Phosphorylation sites across human G361, HCC2935 and SKBR3 cancer cell lines in naive and released states [1-218 of 4802]

Phosphopeptides were enriched by iron-based affinity chromatography from three human cancer cell lines: G361 melanoma, HCC2935 lung adenocarcinoma and SKBR3 breast carcinoma, whose ERBB2 (HER2) gene is amplified. Each line was sampled in a naive state and a 'released' state. The study asks why some cancer cells survive as drug-tolerant persisters under EGFR inhibition and links this to serine/threonine phosphorylation of the signalling adaptor IRS1. The study does not further define 'released'; given its focus, it probably means cells recovered after an inhibitor was removed.

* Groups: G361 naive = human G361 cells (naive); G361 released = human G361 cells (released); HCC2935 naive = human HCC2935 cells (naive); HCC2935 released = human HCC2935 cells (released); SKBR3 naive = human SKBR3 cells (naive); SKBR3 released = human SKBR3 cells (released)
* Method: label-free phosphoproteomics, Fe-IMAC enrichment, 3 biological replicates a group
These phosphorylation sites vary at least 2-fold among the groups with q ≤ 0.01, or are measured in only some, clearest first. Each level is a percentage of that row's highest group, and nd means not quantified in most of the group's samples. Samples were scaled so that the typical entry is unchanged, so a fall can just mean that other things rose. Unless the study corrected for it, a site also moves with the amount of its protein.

| Gene | Site | Accession | Name | G361 naive | G361 released | HCC2935 naive | HCC2935 released | SKBR3 naive | SKBR3 released |
| --- | --- | --- | --- | --- | --- | --- | --- | --- | --- |
| CTNND1 | S230 | O60716 | Catenin delta-1 | 13 | 13 | 100 | 89 | <1 | <1 |
| EPS8L2 | S570 | Q9H6S3 | Epidermal growth factor receptor kinase substrate 8-like protein 2 | nd | <1 | 43 | 78 | 97 | 100 |
| KRT8 | S39 | P05787 | Keratin, type II cytoskeletal 8 | nd | <1 | 100 | 99 | 82 | 91 |
| CD44 | S706 | P16070 | CD44 antigen | 70 | 67 | 62 | 100 | <1 | <1 |
| LMO7 | S805 | Q8WWI1 | LIM domain only protein 7 | 1 | <1 | 77 | 100 | 3 | 5 |
| DSP | S22 | P15924 | Desmoplakin | <1 | nd | 76 | 100 | 54 | 52 |
| CGN | S338 | Q9P2M7 | Cingulin | 2 | 1 | 15 | 12 | 68 | 100 |
| KRT8 | T26 | P05787 | Keratin, type II cytoskeletal 8 | <1 | <1 | 100 | 96 | 95 | 72 |
| EPB41L1 | T475 | Q9H4G0 | Band 4.1-like protein 1 | 1 | 1 | 60 | 100 | 33 | 24 |
| TJP3 | S164 | O95049 | Tight junction protein ZO-3 | 1 | 1 | 80 | 100 | 36 | 48 |
| TACC2 | S2512 | O95359 | Transforming acidic coiled-coil-containing protein 2 | 3 | 2 | 10 | 10 | 100 | 87 |
| SHROOM3 | S1221 | Q8TF72 | Protein Shroom3 | 2 | 2 | 68 | 100 | 24 | 20 |
| EPS8L1 | S182 | Q8TE68 | Epidermal growth factor receptor kinase substrate 8-like protein 1 | <1 | nd | 24 | 22 | 80 | 100 |
| PKP2 | S329 | Q99959 | Plakophilin-2 | <1 | nd | 48 | 100 | 9 | 6 |
| SCEL | S312 | O95171 | Sciellin | nd | nd | 100 | 71 | <1 | <1 |
| PLA2G4A | S437 | P47712 | Cytosolic phospholipase A2 | 43 | 40 | 100 | 85 | <1 | 1 |
| ERBB2 | S1054 | P04626 | Receptor tyrosine-protein kinase erbB-2 | 2 | 1 | 3 | 4 | 100 | 96 |
| NEDD4L | T302 | Q96PU5 | E3 ubiquitin-protein ligase NEDD4-like | 100 | 98 | 10 | 9 | 2 | 2 |
| EPB41L1 | T686 | Q9H4G0 | Band 4.1-like protein 1 | 2 | 2 | 56 | 100 | 7 | 8 |
| PLEKHA5 | T460 | Q9HAU0 | Pleckstrin homology domain-containing family A member 5 | 98 | 100 | 13 | 17 | 3 | 1 |
| EPB41L1 | S784 | Q9H4G0 | Band 4.1-like protein 1 | 2 | 2 | 60 | 100 | 24 | 23 |
| TACC2 | S2226 | O95359 | Transforming acidic coiled-coil-containing protein 2 | 3 | 3 | 12 | 11 | 100 | 95 |
| SVIL | S245 | O95425 | Supervillin | 9 | 7 | 100 | 92 | nd | <1 |
| TJP1 | S912 | Q07157 | Tight junction protein 1 | 2 | 2 | 100 | 99 | 15 | 16 |
| KRT7 | S2 | P08729 | Keratin, type II cytoskeletal 7 | <1 | <1 | 73 | 85 | 71 | 100 |
| TPD52 | S176 | P55327 | Tumor protein D52 | <1 | <1 | 3 | 3 | 56 | 100 |
| SLC38A1 | S56 | Q9H2H9 | Sodium-coupled neutral amino acid symporter 1 | 1 | nd | 6 | 5 | 100 | 97 |
| FASN | T2204 | P49327 | Fatty acid synthase | 5 | 3 | 2 | 2 | 100 | 50 |
| PAG1 | S298 | Q9NWQ8 | Phosphoprotein associated with glycosphingolipid-enriched microdomains 1 | 32 | 100 | <1 | nd | <1 | <1 |
| EVPL | S2025 | Q92817 | Envoplakin | 2 | 3 | 92 | 100 | 18 | 20 |
| CTNNB1 | S552 | P35222 | Catenin beta-1 | 12 | 9 | 100 | 94 | <1 | 1 |
| EPB41L1 | S430 | Q9H4G0 | Band 4.1-like protein 1 | 2 | 2 | 100 | 74 | 68 | 78 |
| TJP2 | S913 | Q9UDY2 | Tight junction protein 2 | 3 | 2 | 93 | 100 | 35 | 52 |
| SYNPO | S833 | Q8N3V7 | Synaptopodin | 1 | 1 | 42 | 100 | 28 | nd |
| TJP2 | S174 | Q9UDY2 | Tight junction protein 2 | 3 | 4 | 100 | 81 | 26 | 31 |
| SCEL | S91 | O95171 | Sciellin | nd | nd | 100 | 94 | <1 | 1 |
| GPRC5A | S345 | Q8NFJ5 | Retinoic acid-induced protein 3 | 3 | 2 | 90 | 100 | 9 | 10 |
| PDHA1 | S232 | P08559 | Pyruvate dehydrogenase E1 component subunit alpha, somatic form, mitochondrial | nd | 1 | 20 | 14 | 54 | 100 |
| TJP2 | S978 | Q9UDY2 | Tight junction protein 2 | 1 | 2 | 99 | 100 | 24 | 31 |
| AFDN | S1799 | P55196 | Afadin | 6 | 4 | 96 | 83 | 100 | 72 |
| ASAP1 | S839 | Q9ULH1 | Arf-GAP with SH3 domain, ANK repeat and PH domain-containing protein 1 | 100 | 79 | 5 | 6 | 3 | 6 |
| ARHGEF16 | S107 | Q5VV41 | Rho guanine nucleotide exchange factor 16 | 3 | 2 | 44 | 48 | 86 | 100 |
| PAK1 | S144 | Q13153 | Serine/threonine-protein kinase PAK 1 | 47 | 39 | 81 | 100 | 6 | 3 |
| TACC2 | S2072 | O95359 | Transforming acidic coiled-coil-containing protein 2 | <1 | <1 | nd | nd | 93 | 100 |
| KRT8 | S13 | P05787 | Keratin, type II cytoskeletal 8 | nd | 3 | 50 | 43 | 100 | 100 |
| TJP2 | S415 | Q9UDY2 | Tight junction protein 2 | 3 | 5 | 92 | 100 | 23 | 25 |
| TJP2 | S170 | Q9UDY2 | Tight junction protein 2 | 5 | 6 | 100 | 82 | 33 | 40 |
| MAP1B | S832 | P46821 | Microtubule-associated protein 1B | 28 | 32 | 70 | 100 | nd | <1 |
| TJP2 | S266 | Q9UDY2 | Tight junction protein 2 | 4 | 4 | 100 | 87 | 26 | 31 |
| EGFR | T693 | P00533 | Epidermal growth factor receptor | nd | <1 | 71 | 100 | 55 | 34 |
| TPD52 | S171 | P55327 | Tumor protein D52 | 2 | 2 | 3 | 3 | 100 | 47 |
| NAV1 | S672 | Q8NEY1 | Neuron navigator 1 | 5 | nd | 2 | 4 | 100 | 95 |
| MAP1B | S831 | P46821 | Microtubule-associated protein 1B | 31 | 32 | 70 | 100 | nd | <1 |
| DLG5 | S1666 | Q8TDM6 | Disks large homolog 5 | 3 | nd | 62 | 83 | 79 | 100 |
| LMO7 | S926 | Q8WWI1 | LIM domain only protein 7 | nd | nd | 67 | 100 | 1 | 1 |
| STARD10 | S284 | Q9Y365 | START domain-containing protein 10 | 2 | 5 | 20 | 21 | 64 | 100 |
| LMO7 | S895 | Q8WWI1 | LIM domain only protein 7 | 11 | 11 | 71 | 100 | 2 | nd |
| NAV1 | S452 | Q8NEY1 | Neuron navigator 1 | 2 | 2 | 1 | nd | 45 | 100 |
| LIMCH1 | S973 | Q9UPQ0 | LIM and calponin homology domains-containing protein 1 | 3 | 3 | 76 | 100 | 54 | 42 |
| EPB41L1 | S544 | Q9H4G0 | Band 4.1-like protein 1 | 3 | 4 | 59 | 100 | 31 | 27 |
| SLC38A1 | S49 | Q9H2H9 | Sodium-coupled neutral amino acid symporter 1 | 1 | nd | 5 | 3 | 100 | 88 |
| SH3KBP1 | S230 | Q96B97 | SH3 domain-containing kinase-binding protein 1 | 21 | 19 | 74 | 100 | nd | 3 |
| DSP | S2209 | P15924 | Desmoplakin | 6 | 2 | 59 | 65 | 56 | 100 |
| JPH1 | S216 | Q9HDC5 | Junctophilin-1 | 10 | 8 | 3 | 6 | 66 | 100 |
| LMO7 | S1586 | Q8WWI1 | LIM domain only protein 7 | nd | nd | 90 | 100 | 3 | 3 |
| TNIK | S769 | Q9UKE5 | TRAF2 and NCK-interacting protein kinase | 96 | 100 | 9 | 19 | 7 | 3 |
| TNIK | S680 | Q9UKE5 | TRAF2 and NCK-interacting protein kinase | 98 | 100 | 13 | 30 | 10 | 4 |
| NES | S768 | P48681 | Nestin | 100 | 84 | nd | 5 | 4 | 2 |
| SYTL2 | S301 | Q9HCH5 | Synaptotagmin-like protein 2 | nd | nd | 100 | 92 | 1 | nd |
| MTFR1L | S103 | Q9H019 | Mitochondrial fission regulator 1-like | 100 | 92 | 10 | 16 | 4 | 3 |
| PLEKHA5 | T438 | Q9HAU0 | Pleckstrin homology domain-containing family A member 5 | 100 | 87 | 9 | 13 | 2 | nd |
| FASN | S2198 | P49327 | Fatty acid synthase | nd | nd | 2 | 2 | 100 | 70 |
| PLEKHA5 | S382 | Q9HAU0 | Pleckstrin homology domain-containing family A member 5 | 100 | 66 | 27 | 30 | 6 | 3 |
| CGN | S155 | Q9P2M7 | Cingulin | 5 | nd | 95 | 100 | 55 | 52 |
| ERBB2 | T701 | P04626 | Receptor tyrosine-protein kinase erbB-2 | 1 | nd | 2 | 1 | 100 | 45 |
| LIMCH1 | S718 | Q9UPQ0 | LIM and calponin homology domains-containing protein 1 | 4 | 2 | 64 | 100 | 57 | 49 |
| TJP2 | S986 | Q9UDY2 | Tight junction protein 2 | 5 | 5 | 100 | 79 | 31 | 39 |
| CTNNA1/CTNNA2 | T654 | P35221 | Catenin alpha-1 | 2 | 3 | 100 | 92 | 20 | 12 |
| SLC12A2 | T217 | P55011 | Solute carrier family 12 member 2 | 14 | 20 | 100 | 95 | 2 | 2 |
| C2CD2 | S649 | Q9Y426 | C2 domain-containing protein 2 | 3 | nd | 11 | 11 | 100 | 73 |
| LMO7 | S1510 | Q8WWI1 | LIM domain only protein 7 | nd | nd | 92 | 100 | 2 | 3 |
| SQSTM1 | S272 | Q13501 | Sequestosome-1 | 8 | 6 | 100 | 61 | 59 | 99 |
| EPB41L1 | S639 | Q9H4G0 | Band 4.1-like protein 1 | nd | <1 | 43 | 100 | <1 | 6 |
| MAPT | S713 | P10636 | Microtubule-associated protein tau | 87 | 100 | nd | 1 | nd | nd |
| CTNND1 | S268 | O60716 | Catenin delta-1 | 11 | 12 | 80 | 100 | 7 | 5 |
| EPB41L1 | S510 | Q9H4G0 | Band 4.1-like protein 1 | 3 | 2 | 35 | 39 | 73 | 100 |
| ARVCF | T642 | O00192 | Splicing regulator ARVCF | 14 | 16 | 100 | 98 | 8 | 4 |
| EPB41L1 | S466 | Q9H4G0 | Band 4.1-like protein 1 | nd | 2 | 62 | 100 | 44 | 49 |
| MOCOS | S530 | Q96EN8 | Molybdenum cofactor sulfurase | 100 | 97 | 19 | 17 | 5 | 6 |
| SLC38A1 | S52 | Q9H2H9 | Sodium-coupled neutral amino acid symporter 1 | 1 | nd | 7 | 6 | 100 | 99 |
| TJP2 | S130 | Q9UDY2 | Tight junction protein 2 | 5 | 5 | 99 | 100 | 24 | 31 |
| NDRG3 | S331 | Q9UGV2 | Protein NDRG3 | 7 | 6 | 16 | 22 | 83 | 100 |
| CTNND1 | S920 | O60716 | Catenin delta-1 | 4 | 3 | 77 | 100 | 7 | 5 |
| SCEL | S475 | O95171 | Sciellin | nd | nd | 100 | 77 | 1 | nd |
| SH3KBP1 | S587 | Q96B97 | SH3 domain-containing kinase-binding protein 1 | nd | 17 | 68 | 100 | nd | 2 |
| CTNNB1 | S191 | P35222 | Catenin beta-1 | 60 | 67 | 100 | 74 | 2 | nd |
| IRS2 | S577 | Q9Y4H2 | Insulin receptor substrate 2 | 100 | 98 | 5 | 4 | nd | nd |
| EEPD1 | S173 | Q7L9B9 | Endonuclease/exonuclease/phosphatase family domain-containing protein 1 | 9 | 8 | 87 | 100 | 4 | 5 |
| MAPT | S717 | P10636 | Microtubule-associated protein tau | 70 | 100 | nd | 1 | nd | nd |
| NES | S471 | P48681 | Nestin | nd | 100 | 4 | 3 | 3 | nd |
| EPB41L1 | S441 | Q9H4G0 | Band 4.1-like protein 1 | <1 | <1 | 44 | 62 | 76 | 100 |
| CDC42BPG | S1482 | Q6DT37 | Serine/threonine-protein kinase MRCK gamma | 2 | 2 | 86 | 100 | 46 | 45 |
| PDLIM2 | S197 | Q96JY6 | PDZ and LIM domain protein 2 | 3 | nd | 37 | 38 | 100 | 89 |
| ANK3 | S1459 | Q12955 | Ankyrin-3 | 5 | 2 | 42 | 36 | 80 | 100 |
| XPR1 | T690 | Q9UBH6 | Solute carrier family 53 member 1 | 4 | 4 | 58 | 100 | 6 | 6 |
| SCEL | S347 | O95171 | Sciellin | nd | nd | 100 | 90 | 3 | 3 |
| PACSIN3 | S319 | Q9UKS6 | Protein kinase C and casein kinase substrate in neurons protein 3 | 44 | 54 | 100 | 85 | 7 | 4 |
| NAV1 | S808 | Q8NEY1 | Neuron navigator 1 | 2 | 2 | 1 | 3 | 84 | 100 |
| PKP2 | S197 | Q99959 | Plakophilin-2 | nd | nd | 34 | 100 | 4 | 2 |
| EML4 | S144 | Q9HC35 | Echinoderm microtubule-associated protein-like 4 | 50 | 53 | 65 | 100 | 5 | 4 |
| LMO7 | S1593 | Q8WWI1 | LIM domain only protein 7 | 6 | 4 | 69 | 100 | 4 | 5 |
| EPB41L4A | S389 | Q9HCS5 | Band 4.1-like protein 4A | 6 | 5 | 94 | 100 | 9 | 17 |
| DTX3L | S9 | Q8TDB6 | E3 ubiquitin-protein ligase DTX3L | 20 | 18 | 76 | 100 | 6 | 8 |
| CD2AP | S458 | Q9Y5K6 | CD2-associated protein | 10 | 9 | 84 | 100 | 9 | 7 |
| DDB2 | S26 | Q92466 | DNA damage-binding protein 2 | 100 | 87 | 70 | 69 | 5 | 6 |
| RAB11FIP1 | S435 | Q6WKZ4 | Rab11 family-interacting protein 1 | 4 | 4 | 17 | 17 | 43 | 100 |
| IGF2BP1 | S181 | Q9NZI8 | Insulin-like growth factor 2 mRNA-binding protein 1 | 73 | 100 | 2 | nd | nd | nd |
| PEX14 | S44 | O75381 | Peroxisomal membrane protein PEX14 | 91 | 100 | 3 | 7 | 4 | 6 |
| SEPTIN9 | S30 | Q9UHD8 | Septin-9 | 3 | 3 | 49 | 48 | 82 | 100 |
| CD276 | S525 | Q5ZPR3 | CD276 antigen | 60 | 56 | 97 | 100 | 6 | 8 |
| SCEL | S389 | O95171 | Sciellin | nd | nd | 92 | 100 | 2 | nd |
| NDRG1 | S330 | Q92597 | Protein NDRG1 | nd | nd | 3 | nd | 76 | 100 |
| VIM | S55 | P08670 | Vimentin | 100 | 74 | <1 | nd | nd | nd |
| LMO7 | S1423 | Q8WWI1 | LIM domain only protein 7 | 4 | 4 | 99 | 100 | 4 | 5 |
| NES | S680 | P48681 | Nestin | 100 | 89 | nd | 3 | 3 | nd |
| PARP4 | S1335 | Q9UKK3 | Protein mono-ADP-ribosyltransferase PARP4 | 7 | nd | 100 | 91 | 7 | 5 |
| SCYL3 | S707 | Q8IZE3 | Protein-associating with the carboxyl-terminal domain of ezrin | 7 | 7 | 45 | 34 | 87 | 100 |
| BAIAP2L1 | S255 | Q9UHR4 | BAR/IMD domain-containing adapter protein 2-like 1 | 3 | 2 | 100 | 41 | 26 | 18 |
| ERBB2 | S1107 | P04626 | Receptor tyrosine-protein kinase erbB-2 | 1 | nd | 6 | 4 | nd | 100 |
| NAB2 | S171 | Q15742 | NGFI-A-binding protein 2 | 95 | 100 | 5 | 5 | 5 | 4 |
| TACC2 | S2321 | O95359 | Transforming acidic coiled-coil-containing protein 2 | 9 | 7 | 17 | 15 | 100 | 88 |
| SVIL | S1225 | O95425 | Supervillin | 6 | 4 | 87 | 100 | nd | nd |
| SEPTIN7 | T426 | Q16181 | Septin-7 | 67 | 100 | 12 | 12 | 3 | 3 |
| COMT | S131 | P21964 | Catechol O-methyltransferase | 3 | nd | 45 | 39 | 82 | 100 |
| CDC6 | S54 | Q99741 | Cell division control protein 6 homolog | 7 | 7 | 17 | 16 | 76 | 100 |
| PALM2AKAP2 | S383 | Q9Y2D5 | PALM2-AKAP2 fusion protein | 64 | 63 | 97 | 100 | 10 | 6 |
| PALLD | S893 | Q8WX93 | Palladin | 10 | 7 | 59 | 100 | 8 | 6 |
| ATAD2 | T1152 | Q6PL18 | ATPase family AAA domain-containing protein 2 | 6 | 5 | 11 | 7 | 71 | 100 |
| RIN1 | S333 | Q13671 | Ras and Rab interactor 1 | 96 | 100 | 35 | nd | 1 | nd |
| LIMA1 | S132 | Q9UHB6 | LIM domain and actin-binding protein 1 | 7 | 6 | 66 | 55 | 100 | 77 |
| ACSS2 | S267 | Q9NR19 | Acetyl-coenzyme A synthetase, cytoplasmic | 8 | 8 | 100 | 90 | 24 | 29 |
| PCDH7 | S974 | O60245 | Protocadherin-7 | nd | nd | 68 | 100 | nd | 2 |
| PRKAR2B | S114 | P31323 | cAMP-dependent protein kinase type II-beta regulatory subunit | 100 | 80 | 7 | 6 | 18 | 11 |
| NAV1 | S760 | Q8NEY1 | Neuron navigator 1 | 8 | 10 | 5 | 8 | 100 | 92 |
| DBN1 | S142 | Q16643 | Drebrin | 99 | 100 | 54 | 92 | 8 | 11 |
| SPECC1L | S887 | Q69YQ0 | Cytospin-A | 4 | 3 | 28 | 27 | 37 | 100 |
| TJP1 | S617 | Q07157 | Tight junction protein 1 | 9 | 8 | 82 | 100 | 19 | 21 |
| TJP2 | S244 | Q9UDY2 | Tight junction protein 2 | 6 | 7 | 100 | 84 | 34 | 43 |
| TACC2 | S2317 | O95359 | Transforming acidic coiled-coil-containing protein 2 | 9 | 8 | 18 | 16 | 100 | 99 |
| SHROOM3 | S890 | Q8TF72 | Protein Shroom3 | 4 | 6 | 64 | 100 | 50 | 61 |
| CTNNA1/CTNNA2 | S655 | P35221 | Catenin alpha-1 | 1 | 1 | 55 | 100 | 20 | 6 |
| H1-3 | T18 | P16402 | Histone H1.3 | 17 | 18 | 9 | 6 | 95 | 100 |
| SORBS1 | T497 | Q9BX66 | Sorbin and SH3 domain-containing protein 1 | 100 | 83 | 3 | nd | nd | nd |
| OSBPL7 | S272 | Q9BZF2 | Oxysterol-binding protein-related protein 7 | 6 | 8 | 70 | 100 | nd | 6 |
| PCDH1 | S962 | Q08174 | Protocadherin-1 | 6 | 4 | 84 | 100 | 55 | 35 |
| PJA1 | S70 | Q8NG27 | E3 ubiquitin-protein ligase Praja-1 | 73 | 56 | 74 | 100 | 15 | 7 |
| PAG1 | S288 | Q9NWQ8 | Phosphoprotein associated with glycosphingolipid-enriched microdomains 1 | 92 | 100 | 3 | 3 | nd | nd |
| PBXIP1 | S43 | Q96AQ6 | Pre-B-cell leukemia transcription factor-interacting protein 1 | 100 | 72 | 46 | 64 | 10 | 3 |
| CARMIL1 | T1228 | Q5VZK9 | F-actin-uncapping protein LRRC16A | 7 | 8 | 98 | 80 | 100 | 98 |
| FLNB | S1505 | O75369 | Filamin-B | 6 | 4 | 38 | 45 | 81 | 100 |
| EPB41L1 | S546 | Q9H4G0 | Band 4.1-like protein 1 | 3 | 4 | 65 | 100 | 28 | 35 |
| ATAD2 | S1243 | Q6PL18 | ATPase family AAA domain-containing protein 2 | 4 | 4 | nd | 6 | 75 | 100 |
| CLIP2 | S923 | Q9UDT6 | CAP-Gly domain-containing linker protein 2 | 100 | 83 | 12 | 19 | nd | 3 |
| NAB2 | S162 | Q15742 | NGFI-A-binding protein 2 | 81 | 100 | nd | nd | 3 | nd |
| LMO7 | S988 | Q8WWI1 | LIM domain only protein 7 | 2 | 2 | 69 | 100 | 3 | 4 |
| ARHGAP27 | S632 | Q6ZUM4 | Rho GTPase-activating protein 27 | nd | 4 | 89 | 100 | 30 | 30 |
| DLG5 | S1263 | Q8TDM6 | Disks large homolog 5 | 6 | 5 | 100 | nd | 85 | 83 |
| LIMCH1 | S217 | Q9UPQ0 | LIM and calponin homology domains-containing protein 1 | 4 | 2 | 78 | 100 | 67 | 51 |
| TRIM2 | S456 | Q9C040 | Tripartite motif-containing protein 2 | 20 | 16 | 80 | 100 | 5 | nd |
| SLC12A2 | T212 | P55011 | Solute carrier family 12 member 2 | 10 | 22 | 100 | 65 | 3 | 3 |
| DSTN | S3 | P60981 | Destrin | 7 | 8 | 9 | 11 | 65 | 100 |
| AHNAK2 | S5707 | Q8IVF2 | Protein AHNAK2 | 5 | 4 | 90 | 100 | nd | nd |
| AHNAK2 | S280 | Q8IVF2 | Protein AHNAK2 | 5 | 5 | 87 | 100 | nd | nd |
| ATAD2 | S327 | Q6PL18 | ATPase family AAA domain-containing protein 2 | 6 | 5 | 6 | nd | 81 | 100 |
| LIMA1 | S369 | Q9UHB6 | LIM domain and actin-binding protein 1 | nd | 3 | 23 | 29 | 70 | 100 |
| ACAD10 | S9 | Q6JQN1 | Acyl-CoA dehydrogenase family member 10 | 11 | 7 | 100 | 93 | 54 | 98 |
| NDRG1 | S2 | Q92597 | Protein NDRG1 | 3 | 2 | nd | 4 | 93 | 100 |
| VAPB | T150 | O95292 | Vesicle-associated membrane protein-associated protein B/C | 7 | 9 | 26 | 42 | 100 | 92 |
| FAM83H | S1003 | Q6ZRV2 | Protein FAM83H | 9 | 6 | 25 | 38 | 53 | 100 |
| PALM2AKAP2 | S624 | Q9Y2D5 | PALM2-AKAP2 fusion protein | 38 | 37 | 100 | 89 | 8 | 7 |
| FASN | S1411 | P49327 | Fatty acid synthase | 5 | 4 | nd | nd | 100 | 52 |
| ANLN | S792 | Q9NQW6 | Anillin | nd | 5 | 100 | 67 | 38 | 49 |
| FUNDC2 | S151 | Q9BWH2 | FUN14 domain-containing protein 2 | 67 | 100 | nd | nd | 5 | 4 |
| SARG | S513 | Q9BW04 | Specifically androgen-regulated gene protein | nd | nd | 90 | 100 | 5 | 9 |
| JUP | S665 | P14923 | Junction plakoglobin | 2 | 1 | 100 | 41 | 25 | 17 |
| CASZ1 | S1758 | Q86V15 | Zinc finger protein castor homolog 1 | nd | nd | nd | 3 | 49 | 100 |
| ANK3 | S4298 | Q12955 | Ankyrin-3 | nd | 2 | 100 | nd | 78 | nd |
| WIPF2 | S385 | Q8TF74 | WAS/WASL-interacting protein family member 2 | 8 | 4 | 8 | 6 | 55 | 100 |
| COBLL1 | S366 | Q53SF7 | Cordon-bleu protein-like 1 | 8 | 6 | 94 | 100 | 31 | 37 |
| CTNND1 | S252 | O60716 | Catenin delta-1 | 15 | 13 | 100 | 89 | 8 | 5 |
| RPL19 | S189 | P84098 | Large ribosomal subunit protein eL19 | 77 | 100 | 6 | 5 | 13 | 13 |
| ARHGEF16 | S6 | Q5VV41 | Rho guanine nucleotide exchange factor 16 | 4 | nd | 47 | 50 | 100 | 88 |
| ATAD2 | S342 | Q6PL18 | ATPase family AAA domain-containing protein 2 | nd | nd | 5 | 4 | 49 | 100 |
| PIGR | S673 | P01833 | Polymeric immunoglobulin receptor | nd | nd | nd | 100 | 7 | 3 |
| NUMB | S634 | P49757 | Protein numb homolog | 6 | 5 | 11 | nd | 100 | 70 |
| JCAD | S1044 | Q9P266 | Junctional cadherin 5-associated protein | 3 | 3 | 64 | 100 | nd | nd |
| TRPS1 | S1081 | Q9UHF7 | Zinc finger transcription factor Trps1 | 3 | 3 | nd | nd | 63 | 100 |
| PHKB | S27 | Q93100 | Phosphorylase b kinase regulatory subunit beta | 2 | nd | 16 | 19 | 60 | 100 |
| BCL2L13 | S426 | Q9BXK5 | Bcl-2-like protein 13 | 9 | 6 | 88 | 100 | 11 | nd |
| NEDD4L | S475 | Q96PU5 | E3 ubiquitin-protein ligase NEDD4-like | 100 | 92 | 3 | 4 | nd | nd |
| ZC3HC1 | S354 | Q86WB0 | Zinc finger C3HC-type protein 1 | nd | nd | 9 | 3 | 100 | 73 |
| PDLIM1 | S90 | O00151 | PDZ and LIM domain protein 1 | 6 | 8 | 100 | 89 | 32 | 25 |
| SYTL2 | S344 | Q9HCH5 | Synaptotagmin-like protein 2 | <1 | nd | 100 | nd | 2 | nd |
| EPB41L1 | T550 | Q9H4G0 | Band 4.1-like protein 1 | nd | 4 | 82 | 100 | 27 | 35 |
| PEAK1 | S281 | Q9H792 | Inactive tyrosine-protein kinase PEAK1 | 99 | 100 | 31 | 45 | 9 | 10 |
| PLEC | T4030 | Q15149 | Plectin | 5 | 5 | 62 | 83 | 70 | 100 |
| ITGB4 | S1474 | P16144 | Integrin beta-4 | nd | nd | 76 | 100 | 2 | nd |
| SLC6A15 | S687 | Q9H2J7 | Sodium-dependent neutral amino acid transporter B(0)AT2 | 93 | 100 | nd | nd | 9 | 6 |
| MAGED2 | S247 | Q9UNF1 | Melanoma-associated antigen D2 | 100 | 94 | 7 | 6 | 13 | 11 |
| DST | S1382 | Q03001 | Dystonin | 30 | 24 | 100 | 99 | 10 | 6 |
| SSH1 | S937 | Q8WYL5 | Protein phosphatase Slingshot homolog 1 | 82 | 100 | 36 | 46 | 7 | 8 |
| SH3PXD2A | S421 | Q5TCZ1 | SH3 and PX domain-containing protein 2A | 100 | 97 | 41 | 25 | 7 | 8 |
| LMO7 | S991 | Q8WWI1 | LIM domain only protein 7 | nd | nd | 100 | 75 | 4 | 4 |
| PAG1 | Y299 | Q9NWQ8 | Phosphoprotein associated with glycosphingolipid-enriched microdomains 1 | 100 | nd | 3 | nd | nd | 3 |
| CSRP1 | S192 | P21291 | Cysteine and glycine-rich protein 1 | 8 | 7 | 26 | 37 | 98 | 100 |
| TJP2 | S1067 | Q9UDY2 | Tight junction protein 2 | nd | 5 | 100 | 75 | 32 | 42 |
| BTF3 | S30 | P20290 | Transcription factor BTF3 | 16 | 19 | 76 | 100 | 8 | 11 |
| CTNND1 | T59 | O60716 | Catenin delta-1 | 65 | 100 | 25 | 24 | 3 | nd |

Keratin 8 and cell-junction phosphosites on desmoplakin, ZO-1, ZO-3, plakophilin-2 and band 4.1-like protein 1 are near zero in G361 melanoma cells and highest in HCC2935, matching the non-epithelial origin of melanoma. ERBB2 S1054 is strongly favoured in SKBR3, consistent with its HER2 amplification, while sites on NEDD4L, PLEKHA5, NCK2 and DOCK10 are mainly seen in G361. Most of the variation follows cell line rather than naive versus released state.